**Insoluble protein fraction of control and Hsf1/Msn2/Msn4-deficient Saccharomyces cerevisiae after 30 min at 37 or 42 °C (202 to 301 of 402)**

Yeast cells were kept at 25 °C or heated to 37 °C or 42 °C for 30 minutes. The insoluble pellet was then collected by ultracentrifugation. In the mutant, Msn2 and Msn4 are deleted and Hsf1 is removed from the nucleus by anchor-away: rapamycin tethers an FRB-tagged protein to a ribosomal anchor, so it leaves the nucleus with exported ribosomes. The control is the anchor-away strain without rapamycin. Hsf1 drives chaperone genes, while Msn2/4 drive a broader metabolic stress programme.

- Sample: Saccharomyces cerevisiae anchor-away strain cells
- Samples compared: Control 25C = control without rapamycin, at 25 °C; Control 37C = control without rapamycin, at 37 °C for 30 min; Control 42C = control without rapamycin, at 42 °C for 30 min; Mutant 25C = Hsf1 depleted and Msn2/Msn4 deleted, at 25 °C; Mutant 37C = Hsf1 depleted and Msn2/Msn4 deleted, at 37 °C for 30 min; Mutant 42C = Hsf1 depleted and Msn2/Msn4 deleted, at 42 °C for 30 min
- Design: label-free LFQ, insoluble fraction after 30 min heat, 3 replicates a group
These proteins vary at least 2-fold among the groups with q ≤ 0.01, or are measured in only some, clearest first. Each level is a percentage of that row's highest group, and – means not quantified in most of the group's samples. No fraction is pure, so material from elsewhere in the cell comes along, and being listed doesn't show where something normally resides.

Chitin synthase regulator SKT5 (SKT5): Control 25C = 29, Control 37C = 24, Control 42C = 91, Mutant 25C = 34, Mutant 37C = 93, Mutant 42C = 100; Bud site selection protein 20 (BUD20): Control 25C = 100, Control 37C = 69, Control 42C = 65, Mutant 25C = 99, Mutant 37C = 56, Mutant 42C = 40; Cell division cycle protein CDT1 (TAH11): Control 25C = 36, Control 37C = 54, Control 42C = 100, Mutant 25C = 40, Mutant 37C = 51, Mutant 42C = 83; Ribosomal RNA-processing protein 9 (RRP9): Control 25C = 100, Control 37C = 95, Control 42C = 71, Mutant 25C = 79, Mutant 37C = 77, Mutant 42C = 43; Phosphomevalonate kinase (ERG8): Control 25C = 24, Control 37C = 33, Control 42C = 81, Mutant 25C = 34, Mutant 37C = 50, Mutant 42C = 100; Alcohol dehydrogenase 2 (ADH2): Control 25C = 100, Control 37C = 63, Control 42C = 71, Mutant 25C = 39, Mutant 37C = 33, Mutant 42C = 37; Uncharacterized protein YGR117C (YGR117C): Control 25C = 21, Control 37C = 38, Control 42C = 56, Mutant 25C = 23, Mutant 37C = 62, Mutant 42C = 100; Alpha N-terminal protein methyltransferase 1 (TAE1): Control 25C = 47, Control 37C = 31, Control 42C = 82, Mutant 25C = 39, Mutant 37C = 44, Mutant 42C = 100; Uncharacterized protein YDR391C (YDR391C): Control 25C = 27, Control 37C = 53, Control 42C = 100, Mutant 25C = –, Mutant 37C = –, Mutant 42C = 23; Adenylyl-sulfate kinase (MET14): Control 25C = –, Control 37C = –, Control 42C = –, Mutant 25C = –, Mutant 37C = 25, Mutant 42C = 100; Protein SIS1 (SIS1): Control 25C = 49, Control 37C = 81, Control 42C = 100, Mutant 25C = 44, Mutant 37C = 48, Mutant 42C = 50; Protein arginine N-methyltransferase 1 (HMT1): Control 25C = 55, Control 37C = 40, Control 42C = 74, Mutant 25C = 47, Mutant 37C = 39, Mutant 42C = 100; Altered inheritance of mitochondria protein 19, mitochondrial (AIM19): Control 25C = 68, Control 37C = 100, Control 42C = 68, Mutant 25C = 52, Mutant 37C = 31, Mutant 42C = 34; Peroxisomal hydratase-dehydrogenase-epimerase (FOX2): Control 25C = 72, Control 37C = 80, Control 42C = 100, Mutant 25C = 19, Mutant 37C = 45, Mutant 42C = 32; Partitioning protein REP1 (REP1): Control 25C = 33, Control 37C = 51, Control 42C = 80, Mutant 25C = 57, Mutant 37C = 89, Mutant 42C = 100; Elongation factor 1-gamma 2 (TEF4): Control 25C = 57, Control 37C = 42, Control 42C = 59, Mutant 25C = 51, Mutant 37C = 39, Mutant 42C = 100; Glycogen [starch] synthase isoform 1 (GSY1): Control 25C = 26, Control 37C = 100, Control 42C = 92, Mutant 25C = –, Mutant 37C = –, Mutant 42C = –; Ras-like protein 2 (RAS2): Control 25C = 67, Control 37C = 100, Control 42C = 76, Mutant 25C = 47, Mutant 37C = 44, Mutant 42C = 48; Polyamine N-acetyltransferase 1 (PAA1): Control 25C = 37, Control 37C = 30, Control 42C = 89, Mutant 25C = 37, Mutant 37C = 59, Mutant 42C = 100; Ribosome assembly factor MRT4 (MRT4): Control 25C = 100, Control 37C = 88, Control 42C = 78, Mutant 25C = 93, Mutant 37C = 75, Mutant 42C = 44; Seventh homolog of septin 1 (SHS1): Control 25C = 49, Control 37C = 74, Control 42C = 100, Mutant 25C = 46, Mutant 37C = 97, Mutant 42C = 96; ATP-dependent molecular chaperone HSC82 (HSC82): Control 25C = 68, Control 37C = 88, Control 42C = 100, Mutant 25C = 66, Mutant 37C = 39, Mutant 42C = 58; Aldehyde dehydrogenase [NAD(P)+] 1 (ALD2): Control 25C = –, Control 37C = 90, Control 42C = 100, Mutant 25C = 25, Mutant 37C = 91, Mutant 42C = 57; Transposon Ty1-PR1 Gag-Pol polyprotein (TY1B-PR1): Control 25C = 44, Control 37C = 36, Control 42C = 35, Mutant 25C = 57, Mutant 37C = 100, Mutant 42C = 29; Probable tubulin--tyrosine ligase PBY1 (PBY1): Control 25C = 32, Control 37C = 28, Control 42C = 65, Mutant 25C = 32, Mutant 37C = 38, Mutant 42C = 100; Uncharacterized protein YGR130C (YGR130C): Control 25C = 42, Control 37C = 100, Control 42C = 72, Mutant 25C = 38, Mutant 37C = 42, Mutant 42C = 41; Polyol phosphate phosphatase PYP1 (PYP1): Control 25C = 56, Control 37C = 44, Control 42C = 73, Mutant 25C = 52, Mutant 37C = 56, Mutant 42C = 100; Probable proline--tRNA ligase, mitochondrial (AIM10): Control 25C = 27, Control 37C = 79, Control 42C = 47, Mutant 25C = 44, Mutant 37C = 100, Mutant 42C = 54.
Pescadillo homolog (NOP7): Control 25C = 100, Control 37C = 86, Control 42C = 72, Mutant 25C = 84, Mutant 37C = 63, Mutant 42C = 43; U3 small nucleolar RNA-associated protein 4 (UTP4): Control 25C = 100, Control 37C = 80, Control 42C = 72, Mutant 25C = 90, Mutant 37C = 71, Mutant 42C = 50; Homocysteine/cysteine synthase (HSU1): Control 25C = –, Control 37C = 26, Control 42C = 39, Mutant 25C = 69, Mutant 37C = 100, Mutant 42C = 69; Carnitine O-acetyltransferase YAT2 (YAT2): Control 25C = 42, Control 37C = 24, Control 42C = 32, Mutant 25C = 100, Mutant 37C = 43, Mutant 42C = 70; NifU-like protein, mitochondrial (NFU1): Control 25C = 33, Control 37C = 35, Control 42C = 84, Mutant 25C = 41, Mutant 37C = 36, Mutant 42C = 100; Hsp70 nucleotide exchange factor FES1 (FES1): Control 25C = 37, Control 37C = 58, Control 42C = 100, Mutant 25C = 28, Mutant 37C = 31, Mutant 42C = 48; Enhancer of translation termination 1 (ETT1): Control 25C = 50, Control 37C = 35, Control 42C = 100, Mutant 25C = 45, Mutant 37C = 56, Mutant 42C = 76; Glycerol-3-phosphate dehydrogenase [NAD(+)] 1 (GPD1): Control 25C = 70, Control 37C = 93, Control 42C = 100, Mutant 25C = 40, Mutant 37C = 69, Mutant 42C = 59; E3 ubiquitin-protein ligase RMD5 (RMD5): Control 25C = 35, Control 37C = 94, Control 42C = 62, Mutant 25C = 32, Mutant 37C = 100, Mutant 42C = 56; Import motor subunit, mitochondrial (SSC1): Control 25C = 81, Control 37C = 100, Control 42C = 86, Mutant 25C = 63, Mutant 37C = 47, Mutant 42C = 68; Ribosome biogenesis protein RLP7 (RLP7): Control 25C = 100, Control 37C = 81, Control 42C = 72, Mutant 25C = 91, Mutant 37C = 70, Mutant 42C = 42; Calcipressin-like protein (RCN1): Control 25C = 23, Control 37C = –, Control 42C = –, Mutant 25C = –, Mutant 37C = –, Mutant 42C = 100; U3 small nucleolar RNA-associated protein 6 (UTP6): Control 25C = 100, Control 37C = 84, Control 42C = 67, Mutant 25C = 93, Mutant 37C = 76, Mutant 42C = 43; Catabolic L-serine/threonine dehydratase (CHA1): Control 25C = 47, Control 37C = 76, Control 42C = 100, Mutant 25C = 39, Mutant 37C = 62, Mutant 42C = 64; Protein WHI3 (WHI3): Control 25C = 35, Control 37C = 55, Control 42C = 90, Mutant 25C = 61, Mutant 37C = 99, Mutant 42C = 100; Carbon catabolite-derepressing protein kinase (SNF1): Control 25C = 77, Control 37C = 74, Control 42C = 83, Mutant 25C = 30, Mutant 37C = 93, Mutant 42C = 100; Probable secreted beta-glucosidase SIM1 (SIM1): Control 25C = 33, Control 37C = 38, Control 42C = 62, Mutant 25C = 40, Mutant 37C = 62, Mutant 42C = 100; Partitioning protein REP2 (REP2): Control 25C = 42, Control 37C = 41, Control 42C = 61, Mutant 25C = 42, Mutant 37C = 100, Mutant 42C = 92; Purine nucleoside phosphorylase (PNP1): Control 25C = 74, Control 37C = 69, Control 42C = 44, Mutant 25C = 26, Mutant 37C = 84, Mutant 42C = 100; Isoamyl acetate-hydrolyzing esterase (IAH1): Control 25C = 27, Control 37C = 58, Control 42C = 100, Mutant 25C = –, Mutant 37C = 60, Mutant 42C = 99; Fe-S cluster assembly protein DRE2 (DRE2): Control 25C = 72, Control 37C = 49, Control 42C = 65, Mutant 25C = 67, Mutant 37C = 39, Mutant 42C = 100; Uncharacterized glycosyl hydrolase YBR056W (YBR056W): Control 25C = 36, Control 37C = 100, Control 42C = 91, Mutant 25C = 29, Mutant 37C = 70, Mutant 42C = 59; Translationally-controlled tumor protein homolog (TMA19): Control 25C = 53, Control 37C = 46, Control 42C = 75, Mutant 25C = 52, Mutant 37C = 41, Mutant 42C = 100; Superoxide dismutase [Cu-Zn] (SOD1): Control 25C = 94, Control 37C = 100, Control 42C = 42, Mutant 25C = 59, Mutant 37C = 34, Mutant 42C = 47; V-type proton ATPase subunit F (VMA7): Control 25C = 47, Control 37C = 23, Control 42C = 56, Mutant 25C = 74, Mutant 37C = 70, Mutant 42C = 100; Proteasome subunit beta type-2 (PUP1): Control 25C = 47, Control 37C = 43, Control 42C = 71, Mutant 25C = 43, Mutant 37C = 64, Mutant 42C = 100; Histone H3 (HHT1): Control 25C = 100, Control 37C = 40, Control 42C = 67, Mutant 25C = 90, Mutant 37C = 67, Mutant 42C = 56; Glutathione reductase (GLR1): Control 25C = 40, Control 37C = 76, Control 42C = 87, Mutant 25C = 43, Mutant 37C = 92, Mutant 42C = 100.
Uncharacterized plasma membrane protein YNL194C (YNL194C): Control 25C = 30, Control 37C = 100, Control 42C = 81, Mutant 25C = –, Mutant 37C = –, Mutant 42C = –; Protein COS8 (COS8): Control 25C = 26, Control 37C = 100, Control 42C = 58, Mutant 25C = 36, Mutant 37C = 38, Mutant 42C = 28; Cell wall biogenesis protein NCW2 (NCW2): Control 25C = –, Control 37C = –, Control 42C = –, Mutant 25C = –, Mutant 37C = 27, Mutant 42C = 100; Branched-chain-amino-acid aminotransferase, cytosolic (BAT2): Control 25C = 42, Control 37C = 61, Control 42C = 59, Mutant 25C = 55, Mutant 37C = 100, Mutant 42C = 90; Vacuolar import and degradation protein 27 (VID27): Control 25C = 28, Control 37C = 61, Control 42C = 66, Mutant 25C = 37, Mutant 37C = 51, Mutant 42C = 100; Flavohemoprotein (YHB1): Control 25C = 52, Control 37C = 46, Control 42C = 75, Mutant 25C = 49, Mutant 37C = 72, Mutant 42C = 100; E3 ubiquitin-protein ligase DMA1 (DMA1): Control 25C = 44, Control 37C = 47, Control 42C = 80, Mutant 25C = 33, Mutant 37C = 70, Mutant 42C = 100; Multiprotein-bridging factor 1 (MBF1): Control 25C = 78, Control 37C = 100, Control 42C = 94, Mutant 25C = 62, Mutant 37C = 46, Mutant 42C = 43; Thiosulfate sulfurtransferase TUM1 (TUM1): Control 25C = 50, Control 37C = 40, Control 42C = 100, Mutant 25C = 32, Mutant 37C = 45, Mutant 42C = 100; 1,3-beta-glucan synthase component GSC2 (GSC2): Control 25C = 38, Control 37C = 32, Control 42C = 41, Mutant 25C = 76, Mutant 37C = 100, Mutant 42C = 89; Minichromosome maintenance protein 5 (MCM5): Control 25C = 37, Control 37C = 47, Control 42C = 92, Mutant 25C = 44, Mutant 37C = 58, Mutant 42C = 100; DNA repair protein RAD51 (RAD51): Control 25C = 42, Control 37C = 28, Control 42C = 55, Mutant 25C = 35, Mutant 37C = 70, Mutant 42C = 100; Ribosome biogenesis protein RLP24 (RLP24): Control 25C = 100, Control 37C = 71, Control 42C = 67, Mutant 25C = 97, Mutant 37C = 60, Mutant 42C = 40; Glutaredoxin-1 (GRX1): Control 25C = 46, Control 37C = 100, Control 42C = 77, Mutant 25C = 38, Mutant 37C = 66, Mutant 42C = 70; Cytochrome c oxidase assembly factor 1 (COA1): Control 25C = 89, Control 37C = 85, Control 42C = 58, Mutant 25C = 100, Mutant 37C = 58, Mutant 42C = 36; Sphingolipid long chain base-responsive protein PIL1 (PIL1): Control 25C = 64, Control 37C = 78, Control 42C = 100, Mutant 25C = 48, Mutant 37C = 54, Mutant 42C = 82; Splicing factor MUD2 (MUD2): Control 25C = 49, Control 37C = 40, Control 42C = –, Mutant 25C = 28, Mutant 37C = 100, Mutant 42C = 32; Endoplasmic oxidoreductin-1 (ERO1): Control 25C = 59, Control 37C = 100, Control 42C = 87, Mutant 25C = 60, Mutant 37C = 62, Mutant 42C = 49; mRNA-decapping enzyme subunit 1 (DCP1): Control 25C = 45, Control 37C = 49, Control 42C = 72, Mutant 25C = 41, Mutant 37C = 70, Mutant 42C = 100; Ribosomal lysine N-methyltransferase 3 (RKM3): Control 25C = 30, Control 37C = 32, Control 42C = 100, Mutant 25C = 26, Mutant 37C = 36, Mutant 42C = 75; U3 small nucleolar RNA-associated protein MPP10 (MPP10): Control 25C = 96, Control 37C = 100, Control 42C = 73, Mutant 25C = 92, Mutant 37C = 72, Mutant 42C = 47; Actin-interacting protein 1 (AIP1): Control 25C = 43, Control 37C = 68, Control 42C = 73, Mutant 25C = 34, Mutant 37C = 100, Mutant 42C = 79; Low-affinity glucose transporter HXT4 (HXT4): Control 25C = 54, Control 37C = 94, Control 42C = 100, Mutant 25C = 37, Mutant 37C = 38, Mutant 42C = 44; Assembly chaperone of RPL4 (ACL4): Control 25C = 53, Control 37C = 38, Control 42C = 100, Mutant 25C = 53, Mutant 37C = 56, Mutant 42C = 67; ATP-dependent RNA helicase HAS1 (HAS1): Control 25C = 100, Control 37C = 79, Control 42C = 72, Mutant 25C = 88, Mutant 37C = 65, Mutant 42C = 48; Protein STE5 (STE5): Control 25C = 28, Control 37C = 48, Control 42C = 66, Mutant 25C = 35, Mutant 37C = 100, Mutant 42C = 91; Transposon Ty2-C Gag polyprotein (TY2A-C/TY2A-DR3/TY2A-GR2/…): Control 25C = 100, Control 37C = 39, Control 42C = 45, Mutant 25C = 54, Mutant 37C = 97, Mutant 42C = 36; Epsin-3 (ENT3): Control 25C = 36, Control 37C = 39, Control 42C = 49, Mutant 25C = 30, Mutant 37C = 42, Mutant 42C = 100.
RNA-binding protein RMD9-like, mitochondrial (YBR238C): Control 25C = 52, Control 37C = 36, Control 42C = 77, Mutant 25C = 30, Mutant 37C = 70, Mutant 42C = 100; Serine/threonine-protein kinase KIC1 (KIC1): Control 25C = 34, Control 37C = 32, Control 42C = 46, Mutant 25C = 39, Mutant 37C = 73, Mutant 42C = 100; Transaldolase NQM1 (NQM1): Control 25C = 82, Control 37C = 100, Control 42C = 60, Mutant 25C = 59, Mutant 37C = 36, Mutant 42C = 60; GID complex subunit 8 (GID8): Control 25C = 35, Control 37C = 75, Control 42C = 60, Mutant 25C = 42, Mutant 37C = 100, Mutant 42C = 76; Lipid-anchored plasma membrane protein CPP1 (CPP1): Control 25C = 93, Control 37C = 73, Control 42C = 34, Mutant 25C = 100, Mutant 37C = 66, Mutant 42C = 39; Y' element ATP-dependent helicase protein 1 copy 8 (YRF1-8/YRF1-5/YRF1-1): Control 25C = 81, Control 37C = 32, Control 42C = 61, Mutant 25C = 100, Mutant 37C = 68, Mutant 42C = 62; Putative uncharacterized oxidoreductase YGL039W (YGL039W): Control 25C = 41, Control 37C = 42, Control 42C = 74, Mutant 25C = 63, Mutant 37C = 80, Mutant 42C = 100; Heat shock protein homolog SSE1 (SSE1): Control 25C = 74, Control 37C = 82, Control 42C = 100, Mutant 25C = 65, Mutant 37C = 48, Mutant 42C = 66; Cytochrome c isoform 1 (CYC1): Control 25C = 100, Control 37C = 72, Control 42C = 62, Mutant 25C = 90, Mutant 37C = 57, Mutant 42C = 47; Phospho-2-dehydro-3-deoxyheptonate aldolase, tyrosine-inhibited (ARO4): Control 25C = 47, Control 37C = 46, Control 42C = 71, Mutant 25C = 47, Mutant 37C = 79, Mutant 42C = 100; Pheromone-regulated membrane protein 5 (PRM5): Control 25C = 33, Control 37C = 100, Control 42C = 51, Mutant 25C = 43, Mutant 37C = 60, Mutant 42C = 53; Hsp90 co-chaperone AHA1 (AHA1): Control 25C = 54, Control 37C = 100, Control 42C = 88, Mutant 25C = 67, Mutant 37C = 40, Mutant 42C = 50; Nuclear localization sequence-binding protein (NSR1): Control 25C = 100, Control 37C = 68, Control 42C = 66, Mutant 25C = 83, Mutant 37C = 53, Mutant 42C = 48; Phosphatidyl-N-methylethanolamine N-methyltransferase (OPI3): Control 25C = 39, Control 37C = 100, Control 42C = 41, Mutant 25C = 39, Mutant 37C = 47, Mutant 42C = 29; 10 kDa heat shock protein, mitochondrial (HSP10): Control 25C = 58, Control 37C = 100, Control 42C = 78, Mutant 25C = 47, Mutant 37C = 33, Mutant 42C = 49; Fructose-2,6-bisphosphatase (FBP26): Control 25C = 60, Control 37C = 80, Control 42C = 70, Mutant 25C = 37, Mutant 37C = 100, Mutant 42C = 70.